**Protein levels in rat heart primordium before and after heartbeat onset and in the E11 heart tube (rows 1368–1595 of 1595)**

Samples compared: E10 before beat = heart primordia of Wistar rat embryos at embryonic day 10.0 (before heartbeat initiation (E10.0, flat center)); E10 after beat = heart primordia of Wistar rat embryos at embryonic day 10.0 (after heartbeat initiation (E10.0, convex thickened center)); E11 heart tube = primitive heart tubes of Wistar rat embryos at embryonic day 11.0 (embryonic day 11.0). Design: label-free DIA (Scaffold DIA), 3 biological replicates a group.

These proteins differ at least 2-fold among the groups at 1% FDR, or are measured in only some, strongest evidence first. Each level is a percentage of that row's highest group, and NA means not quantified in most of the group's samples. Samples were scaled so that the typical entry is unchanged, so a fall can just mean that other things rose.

gene_name	protein	E10 before beat	E10 after beat	E11 heart tube
Clk1	CDC-like kinase 1	75	100	38
Fam98c	Family with sequence similarity 98, member C	92	100	47
Hebp1	Hebp1 protein	48	46	100
Kctd15	Kctd15 protein	92	100	41
Dennd5b	DENN domain containing 5B	39	48	100
Pcgf2	Pcgf2 protein	100	79	48
Sumf1	Sulfatase modifying factor 1 (Predicted)	39	44	100
Acaa2	3-ketoacyl-CoA thiolase, mitochondrial	43	44	100
Mdp1	Magnesium-dependent phosphatase 1	42	69	100
Ccnd1	G1/S-specific cyclin-D1	75	34	100
Tmem97	Sigma intracellular receptor 2	50	34	100
Ctnna1	Catenin (Cadherin associated protein), alpha 1	45	46	100
Spdl1	Protein Spindly	100	81	45
Mrpl12	Mitochondrial ribosomal protein L12	33	51	100
Patl1	Protein PAT1 homolog 1	48	54	100
Rida	2-iminobutanoate/2-iminopropanoate deaminase	93	100	48
Serpinb9		100	99	39
Smtn	RCG35999, isoform CRA_a	43	40	100
Maml1	Mastermind like 1 (Drosophila) (Predicted)	89	100	40
Tex30	Testis-expressed 30	43	47	100
Cdk5rap2	CDK5 regulatory subunit-associated protein 2	100	98	47
Rbfa	RCG20569, isoform CRA_b	34	47	100
Mlxip	MLX-interacting protein	54	100	40
Utp4	Cirrhosis, autosomal recessive 1A (Human)	87	100	48
Dmtn	Dematin actin-binding protein	50	32	100
Tagln3	Transgelin-3	38	51	100
Rabif	Guanine nucleotide exchange factor MSS4	100	89	46
RGD1564541	STING ER exit protein	87	100	50
Lrrn4	Leucine-rich repeat neuronal 4	60	43	100
Ndufb4	Complex I-B15	52	49	100
Sdhb	Succinate dehydrogenase [ubiquinone] iron-sulfur subunit, mitochondrial	52	46	100
Ngdn	Neuroguidin	100	90	49
Fam49b	Fam49b protein	48	50	100
RGD1308428	Similar to RIKEN cDNA 4931406P16	53	46	100
Abraxas2	Abraxas 2, BRISC complex subunit	54	46	100
Pi4k2b	Phosphatidylinositol 4-kinase type 2-beta	93	100	38
Aacs	Acetoacetyl-CoA synthetase	93	100	37
Setx	Senataxin	100	90	46
Fign	Fidgetin (Predicted), isoform CRA_b	47	63	100
Wwp1	E3 ubiquitin-protein ligase	53	44	100
Sptb	Spectrin beta chain	46	37	100
Exd2	Exdl2 protein	44	60	100
Clip2	CAP-Gly domain-containing linker protein 2	100	93	43
Cd276	CD276 antigen	46	49	100
Mdk	Midkine	68	45	100
Bmp7	Bone morphogenetic protein 7	44	50	100
Chchd4	Mitochondrial intermembrane space import and assembly protein 40	57	47	100
Igdcc3	Immunoglobulin superfamily, DCC subclass, member 3	83	100	42
Spint2	Serine peptidase inhibitor, Kunitz type, 2	100	44	NA
Ecd	Ecdysoneless cell cycle regulator	100	92	46
Tfpi	Tissue factor pathway inhibitor	49	40	100
Ptbp2	Polypyrimidine tract-binding protein 2	46	50	100
Sorbs1	Sorbin and SH3 domain-containing protein 1	49	39	100
Mdh1	Malate dehydrogenase, cytoplasmic	50	51	100
Acss3	Acyl-CoA synthetase short-chain family member 3, mitochondrial	95	100	46
Nenf	Neudesin	48	52	100
Nme3	Nucleoside diphosphate kinase	100	93	49
Hyal2	Hyaluronidase-2	84	100	34
Clspn	Claspin	88	100	48
Osgepl1	tRNA N6-adenosine threonylcarbamoyltransferase, mitochondrial	48	52	100
Ndufaf1	Complex I intermediate-associated protein 30, mitochondrial	55	50	100
Gabpb2	GA-binding protein transcription factor subunit beta 2	100	95	44
Pik3c2b	Phosphatidylinositol-4-phosphate 3-kinase	37	47	100
Mtmr14	Myotubularin-related protein 14	100	72	41
Mrnip	MRN complex-interacting protein	68	100	40
Ints6l	Integrator complex subunit 6-like	92	100	44
Dhrs11	Dehydrogenase/reductase 11	46	35	100
C2cd5	C2 calcium-dependent domain-containing 5	100	95	42
Trappc10	Trafficking protein particle complex subunit 10	49	46	100
Pex2	Peroxisome biogenesis factor 2	83	100	41
Tom1l1	TOM1-like protein 1	100	84	47
Scml2	Scm polycomb group protein-like 2	100	90	47
Cox6a1	Cytochrome c oxidase subunit 6A1, mitochondrial	42	48	100
Rabep1	Rab GTPase-binding effector protein 1	44	51	100
Ino80	Chromatin-remodeling ATPase INO80	81	100	36
LOC102555453	60S ribosomal protein L12	67	100	38
Hps6	BLOC-2 complex member HPS6	82	100	43
Mb21d2	Mab-21 domain-containing 2	45	46	100
Heph	Hephaestin	91	100	50
Mus81	Structure-specific endonuclease subunit MUS81	96	100	44
Snx16	Sorting nexin-16	48	38	100
Nom1	Nucleolar protein with MIF4G domain 1	100	88	49
Tcf20	Transcription factor 20	98	100	36
Kif18a	Kinesin-like protein	100	99	41
Lrp6	Low-density lipoprotein receptor-related protein	100	85	48
Spag9	Sperm-associated antigen 9	53	50	100
Wdr19	WD repeat domain 19	100	99	39
Hint1	Adenosine 5'-monophosphoramidase HINT1	44	49	100
Qsox1	Sulfhydryl oxidase 1	47	54	100
Slc4a1	Band 3 anion transport protein	47	36	100
Fras1	Fraser extracellular matrix complex subunit 1	47	45	100
Nab2	Ngfi-A binding protein 2, isoform CRA_a	65	100	40
Ndufb7	Complex I-B18	50	46	100
Ldlrap1	Low density lipoprotein receptor adapter protein 1	100	88	39
Nap1l5	Nucleosome assembly protein 1-like 5	100	36	NA
Vwa8	von Willebrand factor A domain-containing 8	45	48	100
Git2	ARF GTPase-activating protein GIT2	47	51	100
Tpm3	Tropomyosin alpha-3 chain	100	90	48
Dclk2	Serine/threonine-protein kinase DCLK2	100	78	39
Srp19	Signal recognition particle 19	63	45	100
Hagh	Hydroxyacylglutathione hydrolase, mitochondrial	52	45	100
Metrn	Meteorin	38	38	100
Cdh3	Cadherin 3	56	49	100
Rab3a	Ras-related protein Rab-3A	38	39	100
Fgfr2	Fibroblast growth factor receptor	100	99	38
Yif1a	Yip1 interacting factor homolog (S. cerevisiae)	46	49	100
Lrrcc1	Leucine-rich repeat and coiled-coil centrosomal protein 1	100	98	42
Cmip	C-Maf-inducing protein	100	97	42
Shq1	Protein SHQ1 homolog	87	100	42
Taok1	Serine/threonine-protein kinase TAO1	51	48	100
Chd2	DNA helicase	45	59	100
Zfp41	Zinc finger protein 41	100	93	38
Amot	Angiomotin	100	88	47
Znf148	Zinc finger protein 148	40	54	100
Fblim1	Filamin binding LIM protein 1, isoform CRA_a	100	64	48
Wdr7	WD repeat-containing protein 7	49	55	100
Dbi	Acyl-CoA-binding protein	45	46	100
D3ZEN2	Gp_dh_C domain-containing protein	50	41	100
Foxp1	Forkhead box protein P1	100	98	46
Usp46	Ubiquitin carboxyl-terminal hydrolase 46	46	47	100
Tp53bp2	Tumor protein p53-binding protein, 2	88	100	46
Adam10	Disintegrin and metalloproteinase domain-containing protein 10	47	40	100
Ift122	Intraflagellar transport protein 122 homolog	100	98	49
Foxred1	FAD-dependent oxidoreductase domain containing 1	51	47	100
Slc43a1	Solute carrier family 43 member 1	44	39	100
Copz1	Coatomer subunit zeta	38	80	100
Dnph1	5-hydroxymethyl-dUMP N-hydrolase	100	82	48
Foxp4	Forkhead box P4	89	100	48
Mtmr1	Phosphatidylinositol-3,5-bisphosphate 3-phosphatase	68	100	47
Wdr43	WD repeat-containing protein 43	92	100	49
Alms1	ALMS1, centrosome and basal body-associated protein	100	74	41
Thy1	Thy-1 membrane glycoprotein	100	61	47
P08932	T-kininogen 2	58	45	100
Ddx11	DEAD/H-box helicase 11	100	100	45
Rexo4	RNA exonuclease 4	100	91	50
Abi2	Abl-interactor 2	82	100	48
Rbp1	Retinol-binding protein 1	88	100	40
Ctsz	Cathepsin Z	100	85	49
Skp2	S-phase kinase-associated protein 2	82	100	43
Sox17	SRY-box containing gene 17 (Predicted), isoform CRA_a	100	66	39
Adssl1	Adenylosuccinate synthetase isozyme 1	41	45	100
Ankrd49	Ankrd49 protein	100	94	41
Depdc5	DEP domain-containing 5, GATOR1 subcomplex subunit	93	100	40
Cntfr	Ciliary neurotrophic factor receptor subunit alpha	48	55	100
Kif20a	Kinesin-like protein	100	85	49
Frmd4a	FERM_C domain-containing protein	100	97	47
Purb	Transcriptional regulator protein Pur-beta	48	60	100
Ccdc117	Coiled-coil domain-containing protein 117	100	90	43
Msra	Mitochondrial peptide methionine sulfoxide reductase	60	43	100
Pofut2	Peptide-O-fucosyltransferase	46	51	100
Rfx3	Regulatory factor X3	100	97	47
P20759	Ig gamma-1 chain C region	66	100	45
Ppox	Protoporphyrinogen oxidase	47	40	100
Prrg3	Transmembrane gamma-carboxyglutamic acid protein 3-like	80	100	42
Terf1	Telomeric repeat-binding factor	100	89	45
Akt2	RAC-beta serine/threonine-protein kinase	47	58	100
Polr1e	Polymerase (RNA) I associated factor 1 (Predicted)	100	95	43
Btd	Biotinidase	49	60	100
Pecr	Peroxisomal trans-2-enoyl-CoA reductase	47	55	100
Aptx	Aprataxin	84	100	45
Zbtb10	Zinc finger and BTB domain-containing protein 10	100	100	46
Tent4b	Terminal nucleotidyltransferase 4B	43	42	100
Tradd	Tumor necrosis factor receptor type 1-associated DEATH domain protein	100	93	46
Asb6	Ankyrin repeat and SOCS box-containing 6	42	45	100
Rhou	Ras homolog family member U	43	45	100
Rab31	Ras-related protein Rab-31	48	71	100
Spr	Sepiapterin reductase	53	49	100
Sirpa	Tyrosine-protein phosphatase non-receptor type substrate 1	95	100	43
Clcn6	Chloride channel protein	52	49	100
Ncald	Neurocalcin-delta	45	52	100
Txnip	Thioredoxin-interacting protein	58	44	100
Hs6st2	Heparan-sulfate 6-O-sulfotransferase	46	43	100
Pip5k1c	Phosphatidylinositol 4-phosphate 5-kinase type-1 gamma	100	79	45
Chfr	Checkpoint with forkhead and RING finger domains protein	58	100	43
Mcc	MCC regulator of WNT-signaling pathway	51	49	100
Meis2	Meis homeobox 2	68	100	49
Zmat3	Zinc finger matrin-type protein 3	100	92	48
Nfat5	Nuclear factor of activated T-cells 5	47	43	100
Ptp4a1	Protein tyrosine phosphatase type IVA 1	100	88	49
Has2	Hyaluronan synthase 2	49	51	100
Serpinf1	Alpha-2 antiplasmin	50	45	100
Ccdc90b	Coiled-coil domain-containing protein 90B, mitochondrial	44	47	100
Wdr41	WD repeat domain 41	48	57	100
Dcaf5	DDB1 and CUL4-associated factor 5	54	50	100
Trafd1	TRAF-type zinc finger domain-containing protein 1	100	88	50
Vrk2	VRK serine/threonine kinase 2	50	70	100
Kbtbd8	Kelch repeat and BTB domain-containing protein 8	100	90	45
Trim32	Tripartite motif protein 32	79	45	100
Trappc9	Trafficking protein particle complex subunit 9	44	57	100
Ncapd3	Condensin-2 complex subunit D3	100	100	45
Slfn13	Schlafen family member 13	53	47	100
Foxo4	Forkhead box O4	70	100	46
Sh3bgrl3	SH3 domain-binding glutamic acid-rich-like protein 3	50	57	100
Ndufs3	Complex I-30kD	49	54	100
Plekho1	Pleckstrin homology domain-containing family O member 1	47	49	100
Tmem245	Transmembrane protein 245	46	53	100
Pnisr	PNN-interacting serine and arginine-rich protein	97	100	47
Ciao1	Probable cytosolic iron-sulfur protein assembly protein CIAO1	59	46	100
Mug2	Murinoglobulin-2	83	100	49
Evl	Ena/VASP-like protein	47	50	100
Rpap2	RNA polymerase II subunit B1 CTD phosphatase Rpap2	100	94	48
Ep300	E1A binding protein p300, isoform CRA_b	100	80	47
Bmp2k	BMP-2-inducible kinase	51	47	100
Mnat1	CDK-activating kinase assembly factor MAT1	100	98	50
Pomk	Protein O-mannose kinase	100	76	50
Bnip2	BCL2-interacting protein 2	51	48	100
Dennd2a	DENN domain-containing 2A	90	100	47
Glmn	FKBP-associated protein, isoform CRA_a	76	100	47
Anlnl1	Anillin, actin binding protein-like 1	78	49	100
Dmxl1	Dmx-like 1	47	64	100
Edrf1	Erythroid differentiation regulatory factor 1	100	85	47
Cdk17	Cyclin-dependent kinase 17	48	60	100
Ppm1d	Ppm1d protein	100	91	50
Pex6	Peroxisomal ATPase PEX6	93	100	49
Ptpn6	Tyrosine-protein phosphatase non-receptor type 6	100	100	50
Eras	small monomeric GTPase	100	70	NA
Alpl	Alkaline phosphatase, tissue-nonspecific isozyme	100	87	NA
Camsap3	Calmodulin-regulated spectrin-associated protein family, member 3	100	92	NA
Dtnb	Dystrobrevin beta	100	100	NA
Ankrd1	Ankyrin repeat domain-containing protein 1	NA	NA	100
Adprhl1	Inactive ADP-ribosyltransferase ARH2	NA	NA	100
Mlip	Muscular LMNA-interacting protein	NA	NA	100
Atp2a1	Sarcoplasmic/endoplasmic reticulum calcium ATPase 1	NA	NA	100
Trim72	Tripartite motif-containing protein 72	NA	NA	100
Lrrc4b	Leucine-rich repeat-containing protein 4B	NA	NA	100
Lmod2	Leiomodin-2	NA	NA	100
Hemgn	Hemogen	NA	NA	100
Myl11	Myosin regulatory light chain 11	NA	NA	100